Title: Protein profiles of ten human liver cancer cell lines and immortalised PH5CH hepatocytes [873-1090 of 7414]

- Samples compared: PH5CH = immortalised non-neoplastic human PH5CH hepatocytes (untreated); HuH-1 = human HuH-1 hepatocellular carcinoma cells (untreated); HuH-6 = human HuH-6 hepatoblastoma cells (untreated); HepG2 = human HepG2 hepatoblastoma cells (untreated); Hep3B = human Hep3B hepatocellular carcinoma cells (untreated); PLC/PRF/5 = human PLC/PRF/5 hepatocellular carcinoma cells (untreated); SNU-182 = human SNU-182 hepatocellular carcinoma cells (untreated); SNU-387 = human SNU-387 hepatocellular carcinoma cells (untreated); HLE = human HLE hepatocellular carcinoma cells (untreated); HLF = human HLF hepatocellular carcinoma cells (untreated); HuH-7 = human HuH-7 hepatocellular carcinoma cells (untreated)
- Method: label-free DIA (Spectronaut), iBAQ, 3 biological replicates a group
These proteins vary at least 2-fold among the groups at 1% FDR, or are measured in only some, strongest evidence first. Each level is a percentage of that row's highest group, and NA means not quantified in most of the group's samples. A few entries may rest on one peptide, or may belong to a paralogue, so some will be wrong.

Gene,Accession,Protein,PH5CH,HuH-1,HuH-6,HepG2,Hep3B,PLC/PRF/5,SNU-182,SNU-387,HLE,HLF,HuH-7
SAMD9,Q5K651,Sterile alpha motif domain-containing protein 9,7,4,NA,NA,1,3,23,100,6,6,<1
NQO2,P16083,Ribosyldihydronicotinamide dehydrogenase [quinone],10,30,9,9,5,100,2,15,<1,2,<1
CROT,Q9UKG9,Peroxisomal carnitine O-octanoyltransferase,12,100,10,20,20,49,7,41,15,14,30
PALM,O75781,Paralemmin-1,34,6,NA,26,39,1,100,NA,4,NA,2
TAOK3,Q9H2K8,Serine/threonine-protein kinase TAO3,16,100,17,21,28,97,5,62,28,39,20
QPRT,Q15274,Nicotinate-nucleotide pyrophosphorylase [carboxylating],5,69,48,100,100,41,24,NA,37,16,59
PLGRKT,Q9HBL7,Plasminogen receptor (KT),11,NA,26,28,12,13,100,39,16,18,16
OXCT1,P55809,"Succinyl-CoA:3-ketoacid coenzyme A transferase 1, mitochondrial",57,NA,NA,14,NA,NA,100,61,26,26,11
FMN2,Q9NZ56,Formin-2,100,NA,NA,NA,NA,<1,19,<1,60,43,NA
ACOX1,Q15067,Peroxisomal acyl-coenzyme A oxidase 1,17,19,8,100,64,91,29,32,23,23,53
HPF1,Q9NWY4,Histone PARylation factor 1,31,24,33,23,23,37,8,26,76,100,41
SNX30,Q5VWJ9,Sorting nexin-30,26,31,95,72,40,47,100,79,17,10,34
ECI2,O75521,Enoyl-CoA delta isomerase 2,22,20,11,91,44,100,23,40,38,46,21
YBEY,P58557,Endoribonuclease YbeY,32,39,50,15,13,100,4,NA,70,76,NA
UPP1,Q16831,Uridine phosphorylase 1,11,11,21,10,13,37,8,91,100,38,2
PLOD3,O60568,Multifunctional procollagen lysine hydroxylase and glycosyltransferase LH3,41,16,40,39,46,39,63,100,26,28,49
GDI1,P31150,Rab GDP dissociation inhibitor alpha,49,31,46,19,17,46,100,80,69,66,24
HDAC6,Q9UBN7,Protein deacetylase HDAC6,16,14,8,25,11,52,15,100,21,30,39
TALDO1,P37837,Transaldolase,20,100,38,28,21,19,15,43,18,19,19
SSH3,Q8TE77,Protein phosphatase Slingshot homolog 3,35,16,12,19,88,80,15,100,14,NA,40
TRIM31,Q9BZY9,E3 ubiquitin-protein ligase TRIM31,NA,100,NA,<1,NA,8,NA,NA,NA,NA,2
CLMN,Q96JQ2,Calmin,69,38,4,59,100,5,30,59,55,95,3
TACC2,O95359,Transforming acidic coiled-coil-containing protein 2,30,64,41,21,12,100,6,41,35,35,16
RGS10,O43665,Regulator of G-protein signaling 10,100,2,56,13,33,20,25,43,99,49,10
CEBPB,P17676,CCAAT/enhancer-binding protein beta,55,68,19,66,3,100,87,66,66,46,9
NAV2,Q8IVL1,Neuron navigator 2,14,5,100,40,27,NA,11,NA,5,5,27
SHANK2,Q9UPX8,SH3 and multiple ankyrin repeat domains protein 2,52,37,23,50,33,76,3,79,68,67,100
SIRT6,Q8N6T7,NAD-dependent protein deacylase sirtuin-6,3,100,14,10,14,17,<1,5,6,9,14
COL6A3,P12111,Collagen alpha-3(VI) chain,<1,2,1,2,2,2,3,100,2,2,2
SHPK,Q9UHJ6,Sedoheptulokinase,41,55,67,86,100,22,9,46,20,19,NA
SRR,Q9GZT4,Serine racemase,64,9,55,23,5,14,53,100,77,72,39
FDPS,P14324,Farnesyl pyrophosphate synthase,38,36,25,32,100,42,14,24,21,24,64
TPRG1L,Q5T0D9,Tumor protein p63-regulated gene 1-like protein,10,17,100,17,7,23,14,22,9,12,11
CYBA,P13498,Cytochrome b-245 light chain,18,42,NA,41,3,100,<1,NA,<1,NA,24
RBM23,Q86U06,Probable RNA-binding protein 23,36,50,16,<1,NA,NA,21,29,43,51,100
DOCK6,Q96HP0,Dedicator of cytokinesis protein 6,55,61,40,90,42,80,100,6,NA,NA,94
TIMELESS,Q9UNS1,Protein timeless homolog,38,88,72,38,82,38,15,9,100,95,37
FECH,P22830,"Ferrochelatase, mitochondrial",51,100,18,44,11,55,46,54,38,40,28
TEX30,Q5JUR7,Testis-expressed protein 30,35,94,60,NA,22,100,39,8,47,52,45
APBB2,Q92870,Amyloid beta precursor protein binding family B member 2,35,34,28,14,27,13,100,95,79,93,3
DNAJC16,Q9Y2G8,DnaJ homolog subfamily C member 16,35,3,65,92,64,100,19,42,44,62,68
GPAT3,Q53EU6,Glycerol-3-phosphate acyltransferase 3,4,100,33,20,9,61,1,10,13,13,4
AIFM2,Q9BRQ8,Ferroptosis suppressor protein 1,33,43,87,100,41,33,7,18,3,10,14
THBS4,P35443,Thrombospondin-4,64,17,38,51,48,2,25,100,16,13,75
TCAF1,Q9Y4C2,TRPM8 channel-associated factor 1,12,47,100,35,59,16,8,14,9,15,87
H1-0,P07305,Histone H1.0,23,11,31,100,20,6,6,23,3,9,7
LACTB2,Q53H82,Endoribonuclease LACTB2,45,100,57,32,36,38,23,9,32,25,65
ADD3,Q9UEY8,Gamma-adducin,25,43,100,38,41,42,34,77,11,13,75
CDH2,P19022,Cadherin-2,63,21,86,33,22,3,45,100,12,32,12
ESF1,Q9H501,ESF1 homolog,37,65,100,89,29,38,30,11,60,56,59
SERPINB2,P05120,Plasminogen activator inhibitor 2,<1,NA,NA,<1,<1,NA,2,100,NA,NA,NA
UGGT1,Q9NYU2,UDP-glucose:glycoprotein glucosyltransferase 1,28,22,36,87,52,100,49,58,15,17,55
DCTPP1,Q9H773,dCTP pyrophosphatase 1,90,12,12,39,<1,11,46,40,100,15,18
DPYSL4,O14531,Dihydropyrimidinase-related protein 4,26,8,30,19,6,NA,74,100,50,31,21
SLC25A20,O43772,Mitochondrial carnitine/acylcarnitine carrier protein,9,100,38,68,57,70,39,21,27,28,88
NMT2,O60551,Glycylpeptide N-tetradecanoyltransferase 2,45,12,12,23,5,21,17,100,42,36,10
PDIA6,Q15084,Protein disulfide-isomerase A6,20,20,19,84,25,100,45,83,36,38,29
DDX43,Q9NXZ2,Probable ATP-dependent RNA helicase DDX43,20,NA,5,5,12,100,20,3,NA,NA,10
NFIA,Q12857,Nuclear factor 1 A-type,28,26,5,12,18,4,30,100,17,21,NA
LMNB2,Q03252,Lamin-B2,39,24,17,35,55,15,14,100,42,39,28
AP1G2,O75843,AP-1 complex subunit gamma-like 2,70,18,48,100,92,25,18,15,5,NA,23
MEIS1,O00470,Homeobox protein Meis1,9,36,NA,9,100,3,58,NA,29,37,30
CUEDC1,Q9NWM3,CUE domain-containing protein 1,24,5,9,2,9,4,26,100,39,43,5
SULT1E1,P49888,Sulfotransferase 1E1,NA,100,NA,13,32,54,8,NA,<1,NA,4
MSRB3,Q8IXL7,Methionine-R-sulfoxide reductase B3,28,24,4,9,6,46,37,100,65,65,23
FGFR4,P22455,Fibroblast growth factor receptor 4,3,13,22,95,42,57,NA,NA,NA,9,100
DCXR,Q7Z4W1,L-xylulose reductase,7,21,12,100,14,6,14,18,5,7,17
OSBP,P22059,Oxysterol-binding protein 1,17,36,30,31,48,59,78,31,22,20,100
KIF13A,Q9H1H9,Kinesin-like protein KIF13A,31,19,<1,58,82,33,13,100,45,42,6
DYSF,O75923,Dysferlin,100,NA,27,NA,NA,NA,4,19,11,10,3
FBLIM1,Q8WUP2,Filamin-binding LIM protein 1,49,39,75,20,100,29,64,4,27,13,90
GDF15,Q99988,Growth/differentiation factor 15,2,8,75,71,20,100,NA,NA,NA,NA,33
DDX59,Q5T1V6,Probable ATP-dependent RNA helicase DDX59,17,26,19,19,14,18,9,100,49,47,13
TMBIM1,Q969X1,Protein lifeguard 3,16,23,18,24,43,12,9,100,14,14,55
AGPAT3,Q9NRZ7,1-acyl-sn-glycerol-3-phosphate acyltransferase gamma,21,22,75,76,79,100,61,65,4,8,17
COL6A2,P12110,Collagen alpha-2(VI) chain,20,5,2,8,1,NA,42,100,16,25,12
RHEB,Q15382,GTP-binding protein Rheb,46,38,42,14,20,44,65,100,28,28,34
SCRN1,Q12765,Secernin-1,65,25,63,51,74,68,100,21,NA,NA,42
ACTL6A,O96019,Actin-like protein 6A,64,49,52,52,100,14,49,51,49,47,75
CREB3L2,Q70SY1,Cyclic AMP-responsive element-binding protein 3-like protein 2,NA,NA,100,25,NA,2,17,5,NA,NA,99
UGT2B7,P16662,UDP-glucuronosyltransferase 2B7,NA,100,NA,13,<1,NA,NA,NA,NA,NA,NA
AKAP1,Q92667,"A-kinase anchor protein 1, mitochondrial",22,62,48,100,32,38,10,18,19,14,68
TMA16,Q96EY4,Translation machinery-associated protein 16,42,42,40,37,16,27,15,7,87,100,25
COMT,P21964,Catechol O-methyltransferase,4,4,3,16,9,9,100,3,4,10,3
NIBAN1,Q9BZQ8,Protein Niban 1,1,<1,NA,3,NA,<1,3,100,30,37,2
PLS1,Q14651,Plastin-1,48,96,17,22,53,100,7,10,59,32,30
TINAGL1,Q9GZM7,Tubulointerstitial nephritis antigen-like,8,NA,100,2,2,NA,69,NA,NA,NA,NA
HSPA12A,O43301,Heat shock 70 kDa protein 12A,NA,2,71,38,NA,16,100,2,1,4,NA
ITGB1,P05556,Integrin beta-1,68,8,17,13,27,32,19,100,67,44,34
P3H1,Q32P28,Prolyl 3-hydroxylase 1,23,20,35,32,12,64,74,100,28,33,24
BAZ1A,Q9NRL2,Bromodomain adjacent to zinc finger domain protein 1A,18,44,73,27,51,30,100,10,15,13,49
TNXB,P22105,Tenascin-X,1,NA,<1,NA,<1,NA,4,100,1,<1,2
ATP2B2,Q01814,Plasma membrane calcium-transporting ATPase 2,14,49,25,18,64,28,23,40,8,6,100
NEDD4L,Q96PU5,E3 ubiquitin-protein ligase NEDD4-like,70,37,80,28,55,37,7,14,100,63,51
IGSF1,Q8N6C5,Immunoglobulin superfamily member 1,2,6,17,100,NA,2,NA,1,2,2,82
TSPYL5,Q86VY4,Testis-specific Y-encoded-like protein 5,NA,NA,NA,NA,<1,<1,100,NA,NA,NA,NA
CCDC51,Q96ER9,Mitochondrial potassium channel,27,76,100,72,31,44,28,10,42,34,56
GNG12,Q9UBI6,Guanine nucleotide-binding protein G(I)/G(S)/G(O) subunit gamma-12,69,30,19,NA,11,NA,100,77,55,68,13
ULK3,Q6PHR2,Serine/threonine-protein kinase ULK3,13,41,5,25,100,58,56,10,26,29,23
AKR7A3,O95154,Aldo-keto reductase family 7 member A3,9,100,16,15,11,17,5,14,16,11,10
PCCB,P05166,"Propionyl-CoA carboxylase beta chain, mitochondrial",15,30,26,100,41,66,21,41,7,8,33
FAM210B,Q96KR6,"Protein FAM210B, mitochondrial",NA,13,25,100,2,2,1,3,NA,<1,2
AJUBA,Q96IF1,LIM domain-containing protein ajuba,37,70,25,100,81,22,9,20,65,74,59
CRYZ,Q08257,Quinone oxidoreductase,17,54,34,52,19,100,11,24,41,34,54
TNFAIP2,Q03169,Tumor necrosis factor alpha-induced protein 2,24,2,NA,<1,19,100,53,60,5,35,7
TBL1XR1,Q9BZK7,F-box-like/WD repeat-containing protein TBL1XR1,83,50,64,43,86,8,51,100,52,51,58
GNA11,P29992,Guanine nucleotide-binding protein subunit alpha-11,47,28,15,28,40,19,31,100,46,46,50
CTSC,P53634,Dipeptidyl peptidase 1,16,77,39,70,44,87,100,31,4,8,44
FASTKD5,Q7L8L6,"FAST kinase domain-containing protein 5, mitochondrial",39,66,86,100,31,47,38,15,24,23,37
PLEKHG3,A1L390,Pleckstrin homology domain-containing family G member 3,41,24,61,5,51,27,100,9,7,10,37
KLK6,Q92876,Kallikrein-6,<1,NA,7,NA,NA,NA,100,NA,1,NA,NA
PTPN12,Q05209,Tyrosine-protein phosphatase non-receptor type 12,52,37,22,46,65,44,68,100,33,34,12
COL6A5,A8TX70,Collagen alpha-5(VI) chain,26,7,19,11,16,6,77,100,20,35,16
SORBS3,O60504,Vinexin,56,28,60,100,64,13,32,79,96,94,86
MMAB,Q96EY8,Corrinoid adenosyltransferase MMAB,73,100,35,46,35,20,7,70,45,36,94
TBC1D10B,Q4KMP7,TBC1 domain family member 10B,79,13,23,52,79,39,100,72,83,90,19
TACC3,Q9Y6A5,Transforming acidic coiled-coil-containing protein 3,98,39,85,9,100,20,25,16,93,77,58
RAB8B,Q92930,Ras-related protein Rab-8B,22,11,12,13,40,20,13,45,13,15,100
SYNE3,Q6ZMZ3,Nesprin-3,5,2,21,41,15,NA,3,100,NA,NA,22
PGPEP1,Q9NXJ5,Pyroglutamyl-peptidase 1,3,37,18,56,100,90,19,12,6,12,40
IQGAP3,Q86VI3,Ras GTPase-activating-like protein IQGAP3,48,33,35,8,39,24,20,100,56,57,59
FGF2,P09038,Fibroblast growth factor 2,22,7,8,NA,NA,NA,100,11,99,78,NA
CKMT1A,P12532,"Creatine kinase U-type, mitochondrial",NA,100,38,9,4,5,8,NA,NA,NA,11
SKA3,Q8IX90,Spindle and kinetochore-associated protein 3,100,17,66,2,36,4,2,60,93,54,39
PLEKHA5,Q9HAU0,Pleckstrin homology domain-containing family A member 5,18,10,80,14,53,100,NA,42,27,21,52
FAM98C,Q17RN3,Protein FAM98C,NA,37,2,67,NA,100,NA,99,33,34,4
CLDN6,P56747,Claudin-6,NA,4,100,10,NA,NA,5,3,NA,NA,89
CPPED1,Q9BRF8,Serine/threonine-protein phosphatase CPPED1,9,32,38,100,65,20,NA,12,3,13,15
RETREG2,Q8NC44,Reticulophagy regulator 2,7,40,13,48,32,36,31,100,38,50,7
GRK2,P25098,Beta-adrenergic receptor kinase 1,24,18,15,19,52,18,21,100,20,21,89
TRIM2,Q9C040,Tripartite motif-containing protein 2,5,NA,31,NA,4,4,66,42,66,100,4
ACYP1,P07311,Acylphosphatase-1,45,29,15,21,13,20,13,100,66,66,29
CDH6,P55285,Cadherin-6,35,NA,4,NA,80,NA,100,NA,NA,NA,22
SMPD2,O60906,Sphingomyelin phosphodiesterase 2,<1,15,<1,3,5,100,18,7,36,38,19
PPP1R9B,Q96SB3,Neurabin-2,18,13,23,26,9,26,18,100,37,40,14
PTGR3,Q8N4Q0,Prostaglandin reductase 3,24,23,86,100,46,66,47,49,6,3,32
OCIAD2,Q56VL3,OCIA domain-containing protein 2,34,31,NA,NA,NA,3,NA,14,100,84,NA
PLK1,P53350,Serine/threonine-protein kinase PLK1,100,15,79,27,71,28,11,28,54,52,35
ADH6,P28332,Alcohol dehydrogenase 6,10,80,9,100,22,78,14,15,14,13,26
CP,P00450,Ceruloplasmin,2,47,2,14,17,100,NA,9,NA,NA,7
SEPTIN8,Q92599,Septin-8,30,17,49,29,26,10,100,83,25,22,13
POF1B,Q8WVV4,Protein POF1B,<1,100,3,<1,NA,57,NA,<1,<1,<1,NA
NDUFAF7,Q7L592,"Protein arginine methyltransferase NDUFAF7, mitochondrial",16,43,78,100,24,69,30,4,12,28,9
GALK2,Q01415,N-acetylgalactosamine kinase,14,96,15,22,24,100,7,20,18,19,28
SNAP29,O95721,Synaptosomal-associated protein 29,22,9,17,7,16,10,100,29,20,17,32
CLUH,O75153,Clustered mitochondria protein homolog,59,100,88,49,36,41,12,15,45,61,42
MAP7D1,Q3KQU3,MAP7 domain-containing protein 1,80,11,24,13,19,19,50,88,100,90,17
RAB13,P51153,Ras-related protein Rab-13,53,50,30,13,17,100,36,55,56,57,27
CYP1B1,Q16678,Cytochrome P450 1B1,6,6,3,5,4,5,40,100,14,42,5
RNF213,Q63HN8,E3 ubiquitin-protein ligase RNF213,9,100,13,31,10,17,10,40,35,23,10
FCGRT,P55899,IgG receptor FcRn large subunit p51,17,51,10,100,50,82,41,7,NA,6,52
MVK,Q03426,Mevalonate kinase,30,54,50,49,44,35,12,16,43,46,100
ECH1,Q13011,"Delta(3,5)-Delta(2,4)-dienoyl-CoA isomerase, mitochondrial",13,76,17,77,33,100,29,58,31,34,47
TBC1D8B,Q0IIM8,TBC1 domain family member 8B,NA,19,8,14,22,70,2,100,9,16,41
OCLN,Q16625,Occludin,23,43,63,35,71,29,7,NA,100,85,39
FAM120A,Q9NZB2,Constitutive coactivator of PPAR-gamma-like protein 1,37,67,40,23,27,18,30,100,18,16,32
ACSL4,O60488,Long-chain-fatty-acid--CoA ligase 4,23,43,15,65,54,100,27,23,32,25,65
CDC20,Q12834,Cell division cycle protein 20 homolog,80,49,100,12,45,22,14,47,66,79,44
LANCL1,O43813,Glutathione S-transferase LANCL1,17,15,23,40,18,100,43,42,21,22,16
RPS6KA4,O75676,Ribosomal protein S6 kinase alpha-4,100,47,42,28,21,19,18,58,96,97,12
STK25,O00506,Serine/threonine-protein kinase 25,74,67,73,68,100,11,69,44,80,88,42
COL4A1,P02462,Collagen alpha-1(IV) chain,14,<1,21,2,1,3,100,7,4,17,2
EMD,P50402,Emerin,42,20,18,9,11,17,30,100,58,42,11
CSRP1,P21291,Cysteine and glycine-rich protein 1,59,3,30,13,21,8,34,100,27,90,82
CD36,P16671,Platelet glycoprotein 4,NA,100,NA,12,<1,NA,NA,<1,NA,NA,NA
LRRC58,Q96CX6,Leucine-rich repeat-containing protein 58,79,NA,1,1,<1,NA,100,4,12,2,NA
PDIA4,P13667,Protein disulfide-isomerase A4,20,19,48,69,35,100,35,41,18,20,49
GCHFR,P30047,GTP cyclohydrolase 1 feedback regulatory protein,12,100,27,35,52,56,NA,NA,NA,NA,43
CLEC3B,P05452,Tetranectin,19,6,10,29,25,NA,33,100,8,6,23
CRABP2,P29373,Cellular retinoic acid-binding protein 2,6,NA,20,NA,NA,NA,100,5,NA,NA,NA
FLYWCH2,Q96CP2,FLYWCH family member 2,73,5,34,50,8,76,100,36,49,72,34
EPS8L3,Q8TE67,Epidermal growth factor receptor kinase substrate 8-like protein 3,NA,100,19,15,24,28,NA,NA,2,2,42
CRACD,Q6ZU35,Capping protein-inhibiting regulator of actin dynamics,NA,21,28,6,97,5,16,NA,2,6,100
FMNL3,Q8IVF7,Formin-like protein 3,35,12,NA,3,6,NA,17,67,68,100,4
LAMB3,Q13751,Laminin subunit beta-3,57,10,64,13,23,4,83,100,6,8,42
IFITM3,Q01628,Interferon-induced transmembrane protein 3,59,15,8,37,51,77,61,100,44,75,11
TYMS,P04818,Thymidylate synthase,88,23,34,13,12,14,10,12,60,100,19
CXorf38,Q8TB03,Uncharacterized protein CXorf38,50,57,68,9,38,43,29,100,71,71,61
PEBP1,P30086,Phosphatidylethanolamine-binding protein 1,17,100,40,83,48,49,23,21,10,17,47
P2RX4,Q99571,P2X purinoceptor 4,2,8,22,10,2,100,10,NA,6,7,32
STEAP3,Q658P3,Metalloreductase STEAP3,26,12,26,39,15,7,21,100,24,34,10
PPME1,Q9Y570,Protein phosphatase methylesterase 1,12,12,15,11,4,10,39,23,34,100,5
ERO1A,Q96HE7,ERO1-like protein alpha,12,46,29,36,53,100,30,46,23,27,22
IQGAP1,P46940,Ras GTPase-activating-like protein IQGAP1,35,19,29,15,20,29,22,100,26,32,21
FAM162A,Q96A26,Protein FAM162A,16,100,53,52,30,59,24,7,13,15,52
PUSL1,Q8N0Z8,tRNA pseudouridine synthase-like 1,13,20,100,47,75,44,34,4,66,80,45
TMEM161A,Q9NX61,Transmembrane protein 161A,41,26,15,22,39,100,20,2,21,17,49
SERPINE2,P07093,Glia-derived nexin,NA,2,31,28,NA,NA,100,71,<1,NA,7
ACSF2,Q96CM8,"Medium-chain acyl-CoA ligase ACSF2, mitochondrial",12,29,14,100,15,16,28,5,2,6,19
NFIX,Q14938,Nuclear factor 1 X-type,20,NA,NA,12,2,NA,87,100,NA,7,NA
TUBB6,Q9BUF5,Tubulin beta-6 chain,26,11,31,17,8,15,100,29,44,73,42
PAPSS2,O95340,Bifunctional 3'-phosphoadenosine 5'-phosphosulfate synthase 2,33,100,8,1,16,21,35,47,3,22,27
GLUL,P15104,Glutamine synthetase,7,27,10,24,28,12,100,9,11,4,39
ACO1,P21399,Cytoplasmic aconitate hydratase,65,61,33,31,32,100,17,51,20,18,28
GNAI2,P04899,Guanine nucleotide-binding protein G(i) subunit alpha-2,39,25,23,21,20,16,29,100,51,49,18
LIMA1,Q9UHB6,LIM domain and actin-binding protein 1,18,26,14,17,43,31,100,31,14,15,33
EEF2K,O00418,Eukaryotic elongation factor 2 kinase,34,73,32,100,72,56,6,96,41,39,33
RNF31,Q96EP0,E3 ubiquitin-protein ligase RNF31,22,30,20,100,39,8,26,27,40,44,31
PTGS2,P35354,Prostaglandin G/H synthase 2,NA,<1,NA,5,NA,NA,100,<1,NA,NA,NA
SPTAN1,Q13813,"Spectrin alpha chain, non-erythrocytic 1",34,36,42,43,97,31,46,47,18,20,100
GDAP1,Q8TB36,Ganglioside-induced differentiation-associated protein 1,9,42,5,100,16,52,27,NA,35,36,11
TRIM21,P19474,E3 ubiquitin-protein ligase TRIM21,21,34,100,16,24,20,9,79,85,91,4
USP3,Q9Y6I4,Ubiquitin carboxyl-terminal hydrolase 3,12,100,28,28,33,44,10,2,13,17,22
CPA4,Q9UI42,Carboxypeptidase A4,17,NA,NA,NA,NA,NA,14,5,83,100,NA
PPP6R2,O75170,Serine/threonine-protein phosphatase 6 regulatory subunit 2,16,20,33,50,100,34,8,17,19,19,99
PM20D2,Q8IYS1,Xaa-Arg dipeptidase,38,35,20,44,39,41,5,22,100,53,38
CAMK4,Q16566,Calcium/calmodulin-dependent protein kinase type IV,5,9,3,3,4,9,82,9,99,100,3
COQ8B,Q96D53,"Atypical kinase COQ8B, mitochondrial",23,21,32,23,48,95,84,27,68,100,5
EHBP1L1,Q8N3D4,EH domain-binding protein 1-like protein 1,87,23,34,30,26,52,33,72,78,100,10
POFUT2,Q9Y2G5,GDP-fucose protein O-fucosyltransferase 2,21,7,49,42,35,36,100,62,32,31,52
RELB,Q01201,Transcription factor RelB,58,37,12,9,64,100,18,41,47,51,40
MYO5B,Q9ULV0,Unconventional myosin-Vb,5,28,100,62,30,NA,26,3,<1,6,19
TPPP3,Q9BW30,Tubulin polymerization-promoting protein family member 3,2,NA,91,5,NA,38,100,NA,NA,NA,NA
OLFML2A,Q68BL7,Olfactomedin-like protein 2A,1,NA,NA,NA,NA,NA,3,100,NA,NA,NA
PRXL2B,Q8TBF2,Prostamide/prostaglandin F synthase,26,9,54,52,46,23,18,100,17,16,3
POLRMT,O00411,"DNA-directed RNA polymerase, mitochondrial",29,70,26,89,100,57,12,10,40,28,49
MOB3A,Q96BX8,MOB kinase activator 3A,18,20,NA,NA,46,6,3,28,82,100,4
SLC3A2,P08195,Amino acid transporter heavy chain SLC3A2,100,41,42,74,33,40,79,26,16,17,95